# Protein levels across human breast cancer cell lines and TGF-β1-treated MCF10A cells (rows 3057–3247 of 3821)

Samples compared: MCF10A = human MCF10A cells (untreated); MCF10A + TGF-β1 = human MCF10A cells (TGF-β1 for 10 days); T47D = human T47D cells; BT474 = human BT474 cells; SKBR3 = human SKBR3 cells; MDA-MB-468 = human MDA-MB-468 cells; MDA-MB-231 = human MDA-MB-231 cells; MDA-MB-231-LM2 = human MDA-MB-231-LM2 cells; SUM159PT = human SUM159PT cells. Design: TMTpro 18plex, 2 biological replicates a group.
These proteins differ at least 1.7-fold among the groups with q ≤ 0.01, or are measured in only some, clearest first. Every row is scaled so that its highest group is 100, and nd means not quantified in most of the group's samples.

Symbol	Accession	Name	MCF10A	MCF10A + TGF-β1	T47D	BT474	SKBR3	MDA-MB-468	MDA-MB-231	MDA-MB-231-LM2	SUM159PT
RSF1	Q96T23	Remodeling and spacing factor 1	58	58	75	65	53	100	60	81	86
LAMTOR1	Q6IAA8	Ragulator complex protein LAMTOR1	63	85	100	71	64	72	50	57	61
STAU2	Q9NUL3	Double-stranded RNA-binding protein Staufen homolog 2	55	58	68	100	94	74	58	56	61
UBA1	P22314	Ubiquitin-like modifier-activating enzyme 1	80	100	89	92	97	78	55	58	93
BOD1L1	Q8NFC6	Biorientation of chromosomes in cell division protein 1-like 1	81	79	72	59	54	69	100	90	96
MAPKAPK2	P49137	MAP kinase-activated protein kinase 2	69	100	64	52	60	64	69	76	77
COG7	P83436	Conserved oligomeric Golgi complex subunit 7	66	82	99	100	89	64	55	60	64
JUND	P17535	Transcription factor JunD	71	75	53	55	64	81	100	77	94
PNISR	Q8TF01	Arginine/serine-rich protein PNISR	64	55	48	55	50	100	70	58	63
ZNF830	Q96NB3	Zinc finger protein 830	64	56	100	81	51	62	74	64	70
BLOC1S2	Q6QNY1	Biogenesis of lysosome-related organelles complex 1 subunit 2	68	83	100	72	46	75	66	76	63
NDUFA5	Q16718	NADH dehydrogenase [ubiquinone] 1 alpha subcomplex subunit 5	97	86	77	81	100	71	54	59	60
SH2D4A	Q9H788	SH2 domain-containing protein 4A	84	97	62	83	100	77	56	61	57
ATP6V1H	Q9UI12	V-type proton ATPase subunit H	76	82	100	84	90	61	54	62	76
SMIM12	Q96EX1	Small integral membrane protein 12	68	53	54	60	60	100	71	63	64
SDHA	P31040	Succinate dehydrogenase [ubiquinone] flavoprotein subunit, mitochondrial	70	60	61	70	100	72	53	54	66
NOMO2	Q5JPE7	BOS complex subunit NOMO2	69	83	62	100	55	65	56	56	88
FPGT	O14772	Fucose-1-phosphate guanylyltransferase	83	76	100	73	93	86	54	59	61
PSMD10	O75832	26S proteasome non-ATPase regulatory subunit 10	54	65	100	63	54	86	69	64	64
CBX8	Q9HC52	Chromobox protein homolog 8	52	57	68	58	100	61	68	72	68
CHMP4A	Q9BY43	Charged multivesicular body protein 4a	51	51	68	100	71	69	77	71	64
HUS1	O60921	Checkpoint protein HUS1	59	54	100	99	90	81	79	63	58
GGA3	Q9NZ52	ADP-ribosylation factor-binding protein GGA3	59	68	100	67	83	74	51	48	60
TFAM	Q00059	Transcription factor A, mitochondrial	78	50	72	67	100	52	84	94	58
AHNAK	Q09666	Neuroblast differentiation-associated protein AHNAK	76	80	96	54	68	61	73	100	85
TRAPPC2L	Q9UL33	Trafficking protein particle complex subunit 2-like protein	61	66	100	59	57	64	63	57	47
VPS51	Q9UID3	Vacuolar protein sorting-associated protein 51 homolog	58	60	85	100	93	66	63	61	55
TPRG1L	Q5T0D9	Tumor protein p63-regulated gene 1-like protein	80	100	87	53	68	88	75	92	94
ATP5F1C	P36542	ATP synthase F(1) complex subunit gamma, mitochondrial	91	86	87	100	77	65	54	59	81
GRK2	P25098	Beta-adrenergic receptor kinase 1	65	55	77	93	82	100	57	62	65
FAM8A1	Q9UBU6	Protein FAM8A1	63	81	100	53	83	65	48	53	62
CCDC59	Q9P031	Thyroid transcription factor 1-associated protein 26	93	53	58	52	63	64	100	59	61
NUBP2	Q9Y5Y2	Cytosolic Fe-S cluster assembly factor NUBP2	100	85	79	66	69	64	51	57	67
RCN2	Q14257	Reticulocalbin-2	70	71	59	54	43	61	55	75	100
DCAF13	Q9NV06	DDB1- and CUL4-associated factor 13	90	56	58	57	86	66	100	64	60
DFFB	O76075	DNA fragmentation factor subunit beta	68	57	43	88	100	46	52	47	54
HEATR5A	Q86XA9	HEAT repeat-containing protein 5A	58	95	69	100	74	67	59	55	65
MSL3	Q8N5Y2	MSL complex subunit 3	56	50	62	100	62	59	71	79	66
AARSD1	Q9BTE6	Alanyl-tRNA editing protein Aarsd1	82	66	85	67	53	77	100	89	76
MTMR9	Q96QG7	Myotubularin-related protein 9	74	100	73	67	71	63	52	69	86
NADSYN1	Q6IA69	Glutamine-dependent NAD(+) synthetase	62	71	100	72	95	77	52	62	67
PES1	O00541	Pescadillo homolog	100	64	55	61	83	66	99	72	71
ATP2C1	P98194	Calcium-transporting ATPase type 2C member 1	55	73	81	83	65	58	56	62	100
DNAJC2	Q99543	DnaJ homolog subfamily C member 2	92	69	85	89	100	73	64	54	63
TNKS	O95271	Poly [ADP-ribose] polymerase tankyrase-1	63	64	100	58	64	65	45	67	71
ERO1A	Q96HE7	ERO1-like protein alpha	78	89	67	52	58	67	100	77	71
CDC42BPA	Q5VT25	Serine/threonine-protein kinase MRCK alpha	68	95	61	58	65	54	78	100	90
ARAF	P10398	Serine/threonine-protein kinase A-Raf	60	60	100	83	63	77	52	52	63
KIF20A	O95235	Kinesin-like protein KIF20A	60	56	66	51	51	100	85	88	56
C11orf68	Q9H3H3	UPF0696 protein C11orf68	54	75	78	85	76	67	98	97	100
SREBF1	P36956	Sterol regulatory element-binding protein 1	52	55	49	70	100	54	67	63	51
TALDO1	P37837	Transaldolase	55	61	64	58	100	68	68	83	92
NIT1	Q86X76	Deaminated glutathione amidase	49	100	90	79	84	55	55	60	69
MMP24OS	A0A0U1RRL7	Protein MMP24OS	42	69	45	93	69	44	71	100	68
BIN3	Q9NQY0	Bridging integrator 3	64	74	49	71	44	72	98	100	71
NDUFB9	Q9Y6M9	NADH dehydrogenase [ubiquinone] 1 beta subcomplex subunit 9	66	67	42	49	100	44	51	53	51
DDX5	P17844	Probable ATP-dependent RNA helicase DDX5	69	53	63	62	62	75	100	80	61
TMEM43	Q9BTV4	Transmembrane protein 43	71	84	52	53	61	56	67	82	100
HEATR3	Q7Z4Q2	HEAT repeat-containing protein 3	71	58	55	85	100	91	71	57	69
COG4	Q9H9E3	Conserved oligomeric Golgi complex subunit 4	56	93	74	86	67	57	94	91	100
PPME1	Q9Y570	Protein phosphatase methylesterase 1	63	62	72	87	54	100	64	64	58
ZMYM3	Q14202	Zinc finger MYM-type protein 3	58	54	100	86	66	85	67	68	80
GTF3C5	Q9Y5Q8	General transcription factor 3C polypeptide 5	83	67	83	100	52	82	86	77	78
ARPC2	O15144	Actin-related protein 2/3 complex subunit 2	77	100	52	68	64	60	69	76	71
TTC7A	Q9ULT0	Tetratricopeptide repeat protein 7A	79	82	45	58	74	100	55	57	71
TIMM44	O43615	Mitochondrial import inner membrane translocase subunit TIM44	71	55	57	63	87	62	100	84	60
HEATR1	Q9H583	HEAT repeat-containing protein 1	100	60	57	55	85	68	90	70	65
DDX17	Q92841	Probable ATP-dependent RNA helicase DDX17	73	77	62	92	76	100	55	60	86
SAR1A	Q9NR31	Small COPII coat GTPase SAR1A	55	89	61	64	93	80	75	100	73
MESD	Q14696	LRP chaperone MESD	77	97	90	73	56	65	64	98	100
CDYL	Q9Y232	Chromodomain Y-like protein	63	58	54	97	70	100	79	81	76
TXLNG	Q9NUQ3	Gamma-taxilin	100	65	83	64	59	73	56	55	59
LRRFIP2	Q9Y608	Leucine-rich repeat flightless-interacting protein 2	70	87	61	50	60	69	76	100	62
EIF3A	Q14152	Eukaryotic translation initiation factor 3 subunit A	78	75	62	54	62	70	100	87	71
CLINT1	Q14677	Clathrin interactor 1	67	91	100	87	81	75	62	55	61
ATP5ME	P56385	ATP synthase F(0) complex subunit e, mitochondrial	100	74	83	96	84	79	52	60	78
FRG1	Q14331	Protein FRG1	73	55	47	53	52	60	100	85	68
ATE1	O95260	Arginyl-tRNA--protein transferase 1	87	76	63	54	77	68	92	100	77
CPSF7	Q8N684	Cleavage and polyadenylation specificity factor subunit 7	59	56	100	95	65	95	83	81	78
LRRFIP1	Q32MZ4	Leucine-rich repeat flightless-interacting protein 1	86	82	54	100	58	78	73	72	74
MED16	Q9Y2X0	Mediator of RNA polymerase II transcription subunit 16	65	55	73	100	53	67	68	71	66
VPS52	Q8N1B4	Vacuolar protein sorting-associated protein 52 homolog	61	70	94	95	100	64	57	60	62
PREP	P48147	Prolyl endopeptidase	83	82	54	73	82	100	73	58	76
SLC4A1AP	Q9BWU0	Kanadaptin	62	58	61	55	79	84	100	78	71
RNF2	Q99496	E3 ubiquitin-protein ligase RING2	74	81	62	43	64	60	94	100	69
RBM8A	Q9Y5S9	RNA-binding protein 8A	66	70	53	57	52	84	100	96	84
NCL	P19338	Nucleolin	100	54	50	67	64	60	67	61	77
YARS1	P54577	Tyrosine--tRNA ligase, cytoplasmic	85	65	65	55	64	99	100	72	79
NOP16	Q9Y3C1	Nucleolar protein 16	100	65	55	39	53	74	76	68	52
DENR	O43583	Density-regulated protein	79	81	99	71	55	64	100	93	69
AFG2A	Q8NB90	ATPase family gene 2 protein homolog A	99	85	73	54	77	79	96	100	91
ARHGEF26	Q96DR7	Rho guanine nucleotide exchange factor 26	48	49	78	71	92	57	100	76	43
NAA16	Q6N069	N-alpha-acetyltransferase 16, NatA auxiliary subunit	77	78	55	79	66	54	100	67	59
PLGRKT	Q9HBL7	Plasminogen receptor (KT)	48	87	52	100	96	70	48	52	66
UTP25	Q68CQ4	U3 small nucleolar RNA-associated protein 25 homolog	100	72	62	55	91	58	82	66	61
SAE1	Q9UBE0	SUMO-activating enzyme subunit 1	61	53	58	74	67	100	66	64	67
TAOK3	Q9H2K8	Serine/threonine-protein kinase TAO3	66	69	94	86	56	94	100	79	59
EXOC2	Q96KP1	Exocyst complex component 2	53	68	100	62	71	83	70	71	82
MAN2C1	Q9NTJ4	Alpha-mannosidase 2C1	65	70	56	100	81	58	54	63	65
CHAC2	Q8WUX2	Glutathione-specific gamma-glutamylcyclotransferase 2	92	72	49	46	67	79	100	90	86
VPS33B	Q9H267	Vacuolar protein sorting-associated protein 33B	62	67	100	67	75	52	67	76	72
MTO1	Q9Y2Z2	5-taurinomethyluridine-[tRNA] synthase subunit MTO1, mitochondrial	100	51	61	75	73	85	64	60	55
ACTR2	P61160	Actin-related protein 2	80	100	53	71	65	61	72	74	76
URM1	Q9BTM9	Ubiquitin-related modifier 1	64	57	97	92	62	57	100	90	76
GTF2H2	Q13888	General transcription factor IIH subunit 2	74	59	63	73	68	52	100	91	72
WDR82	Q6UXN9	WD repeat-containing protein 82	81	74	71	87	54	66	91	100	77
BLOC1S1	P78537	Biogenesis of lysosome-related organelles complex 1 subunit 1	69	91	100	84	51	77	60	68	76
RARS2	Q5T160	Probable arginine--tRNA ligase, mitochondrial	73	81	66	100	55	99	74	64	85
STIP1	P31948	Stress-induced-phosphoprotein 1	67	53	78	100	81	92	80	74	71
RBM5	P52756	RNA-binding protein 5	66	66	52	66	55	60	92	100	74
RPN1	P04843	Dolichyl-diphosphooligosaccharide--protein glycosyltransferase subunit 1	71	92	86	73	78	84	58	55	100
WDR54	Q9H977	WD repeat-containing protein 54	67	75	55	55	60	52	100	99	83
C17orf75	Q9HAS0	Protein Njmu-R1	66	64	93	54	65	79	100	74	72
OSBP2	Q969R2	Oxysterol-binding protein 2	86	100	53	93	44	78	50	55	54
PUS1	Q9Y606	Pseudouridylate synthase 1 homolog	78	54	70	100	73	57	59	70	61
BRD3	Q15059	Bromodomain-containing protein 3	93	70	78	100	51	66	84	92	100
KIFC3	Q9BVG8	Kinesin-like protein KIFC3	50	66	47	41	100	61	75	92	52
MRPL49	Q13405	Large ribosomal subunit protein mL49	80	59	77	100	75	74	55	57	64
PHKA2	P46019	Phosphorylase b kinase regulatory subunit alpha, liver isoform	60	66	93	89	100	81	56	64	63
PDK1	Q15118	[Pyruvate dehydrogenase (acetyl-transferring)] kinase isozyme 1, mitochondrial	89	57	52	100	76	82	48	55	97
LYPLA2	O95372	Acyl-protein thioesterase 2	78	85	87	92	81	100	70	54	69
NME2	P22392	Nucleoside diphosphate kinase B	85	100	89	97	97	54	86	89	77
PRPF4	O43172	U4/U6 small nuclear ribonucleoprotein Prp4	66	59	68	68	54	57	100	82	60
CRYZ	Q08257	Quinone oxidoreductase	56	62	70	57	100	95	65	60	66
ZC3HAV1L	Q96H79	Zinc finger CCCH-type antiviral protein 1-like	69	62	56	51	63	53	100	89	73
TXNDC15	Q96J42	Thioredoxin domain-containing protein 15	73	93	63	61	54	95	73	85	100
CCNH	P51946	Cyclin-H	67	68	71	55	57	68	100	95	66
CLPB	Q9H078	Mitochondrial disaggregase	68	67	53	100	64	64	59	59	66
RAB11FIP5	Q9BXF6	Rab11 family-interacting protein 5	59	100	44	46	51	52	78	66	69
TCP1	P17987	T-complex protein 1 subunit alpha	94	83	63	55	97	74	100	78	74
MAT2A	P31153	S-adenosylmethionine synthase isoform type-2	100	82	67	54	65	87	92	75	80
SMARCC2	Q8TAQ2	SWI/SNF complex subunit SMARCC2	61	65	81	100	89	59	57	73	97
TXNRD2	Q9NNW7	Thioredoxin reductase 2, mitochondrial	78	72	78	100	89	58	43	53	58
POLD1	P28340	DNA polymerase delta catalytic subunit	68	55	68	70	100	97	92	81	71
POLD3	Q15054	DNA polymerase delta subunit 3	66	53	72	79	74	100	87	77	72
GNB1	P62873	Guanine nucleotide-binding protein G(I)/G(S)/G(T) subunit beta-1	63	80	53	71	100	72	53	63	77
MFN2	O95140	Mitofusin-2	85	84	62	100	59	58	51	57	67
KAT8	Q9H7Z6	Histone acetyltransferase KAT8	44	44	62	100	64	52	57	63	75
UBXN7	O94888	UBX domain-containing protein 7	60	65	100	55	59	57	72	74	78
PGAM5	Q96HS1	Serine/threonine-protein phosphatase PGAM5, mitochondrial	77	56	91	100	80	71	55	67	67
CUL7	Q14999	Cullin-7	51	74	66	85	71	77	69	85	100
NDUFAF6	Q330K2	NADH dehydrogenase (ubiquinone) complex I, assembly factor 6	69	63	75	100	49	48	53	60	63
AARS1	P49588	Alanine--tRNA ligase, cytoplasmic	66	57	93	100	56	67	72	57	71
C1QBP	Q07021	Complement component 1 Q subcomponent-binding protein, mitochondrial	100	64	60	65	94	58	77	78	56
SRA1	Q9HD15	Steroid receptor RNA activator 1	88	100	77	52	95	71	62	78	66
HS2ST1	Q7LGA3	Heparan sulfate 2-O-sulfotransferase 1	59	66	74	55	99	99	97	100	89
DVL2	O14641	Segment polarity protein dishevelled homolog DVL-2	80	89	67	97	45	85	90	100	68
TIMM13	Q9Y5L4	Mitochondrial import inner membrane translocase subunit Tim13	76	65	100	55	74	62	56	86	64
KPNA3	O00505	Importin subunit alpha-4	94	87	55	62	68	68	100	77	81
HYOU1	Q9Y4L1	Hypoxia up-regulated protein 1	63	100	95	56	100	82	81	72	93
RPA3	P35244	Replication protein A 14 kDa subunit	54	48	68	70	66	74	100	80	61
PTPN3	P26045	Tyrosine-protein phosphatase non-receptor type 3	74	61	75	69	91	100	78	83	51
SLC25A17	O43808	Peroxisomal membrane protein PMP34	58	51	79	78	76	100	53	55	55
EIF3CL	B5ME19	Eukaryotic translation initiation factor 3 subunit C-like protein	78	73	68	54	61	70	100	87	69
RRAGB	Q5VZM2	Ras-related GTP-binding protein B	60	96	67	56	59	100	76	64	60
RMND5B	Q96G75	E3 ubiquitin-protein transferase RMND5B	49	53	100	80	63	57	47	69	48
TMED5	Q9Y3A6	Transmembrane emp24 domain-containing protein 5	60	65	61	63	100	58	51	48	50
MRPS27	Q92552	Small ribosomal subunit protein mS27	94	67	83	86	100	56	64	61	69
TRAPPC4	Q9Y296	Trafficking protein particle complex subunit 4	61	70	100	67	55	68	73	81	56
TIMM29	Q9BSF4	Mitochondrial import inner membrane translocase subunit Tim29	68	57	100	84	90	84	73	70	54
AKAP8L	Q9ULX6	A-kinase anchor protein 8-like	59	60	48	92	64	69	100	77	63
PDZD11	Q5EBL8	PDZ domain-containing protein 11	83	71	95	73	73	52	61	100	72
PGGT1B	P53609	Geranylgeranyl transferase type-1 subunit beta	72	90	100	59	53	52	56	70	66
ZFHX3	Q15911	Zinc finger homeobox protein 3	67	69	56	100	79	68	58	50	49
OSBPL9	Q96SU4	Oxysterol-binding protein-related protein 9	62	71	65	69	58	100	59	54	61
LAMTOR5	O43504	Ragulator complex protein LAMTOR5	75	90	100	70	81	79	51	68	65
CRYZL1	O95825	Quinone oxidoreductase-like protein 1	67	61	84	72	54	63	100	81	81
MRPS26	Q9BYN8	Small ribosomal subunit protein mS26	89	61	84	75	100	56	62	54	57
TSC22D4	Q9Y3Q8	TSC22 domain family protein 4	64	71	70	100	91	54	56	51	64
PCID2	Q5JVF3	PCI domain-containing protein 2	63	56	71	64	100	69	66	54	66
UBE2O	Q9C0C9	(E3-independent) E2 ubiquitin-conjugating enzyme	69	59	92	55	100	86	71	70	79
ORC2	Q13416	Origin recognition complex subunit 2	85	74	63	68	65	54	83	81	100
SLC25A6	P12236	ADP/ATP translocase 3	81	86	74	93	100	75	55	63	89
IKBKB	O14920	Inhibitor of nuclear factor kappa-B kinase subunit beta	89	100	98	75	57	57	73	77	94
BRDT	Q58F21	Bromodomain testis-specific protein	97	58	61	64	100	61	56	57	42
GALE	Q14376	UDP-glucose 4-epimerase	86	100	91	67	83	93	74	55	75
CHM	P24386	Rab proteins geranylgeranyltransferase component A 1	86	100	65	53	63	54	59	97	68
STAT1	P42224	Signal transducer and activator of transcription 1-alpha/beta	61	67	59	60	55	100	60	60	79
CYB5R1	Q9UHQ9	NADH-cytochrome b5 reductase 1	80	100	95	91	82	76	56	71	59
MFSD5	Q6N075	Molybdate-anion transporter	54	59	100	64	73	62	57	63	74
NUP37	Q8NFH4	Nucleoporin Nup37	82	69	90	56	63	63	100	91	74
WDR4	P57081	tRNA (guanine-N(7)-)-methyltransferase non-catalytic subunit WDR4	82	68	67	50	100	74	47	50	70
CMTR1	Q8N1G2	Cap-specific mRNA (nucleoside-2'-O-)-methyltransferase 1	62	54	79	100	86	85	82	87	99
RAB13	P51153	Ras-related protein Rab-13	52	78	100	57	66	55	61	62	60
RIPK2	O43353	Receptor-interacting serine/threonine-protein kinase 2	100	95	71	76	68	68	58	55	81
MYO6	Q9UM54	Unconventional myosin-VI	65	67	72	95	88	100	68	56	62
YJU2B	P13994	Probable splicing factor YJU2B	56	60	48	93	51	67	100	71	60
FOXRED1	Q96CU9	FAD-dependent oxidoreductase domain-containing protein 1	68	56	100	81	57	82	59	63	78
CHERP	Q8IWX8	Calcium homeostasis endoplasmic reticulum protein	64	53	79	74	73	84	100	80	78
SMARCC1	Q92922	SWI/SNF complex subunit SMARCC1	88	77	55	84	74	89	99	100	88
GNAI3	P08754	Guanine nucleotide-binding protein G(i) subunit alpha-3	60	57	48	50	68	100	52	45	76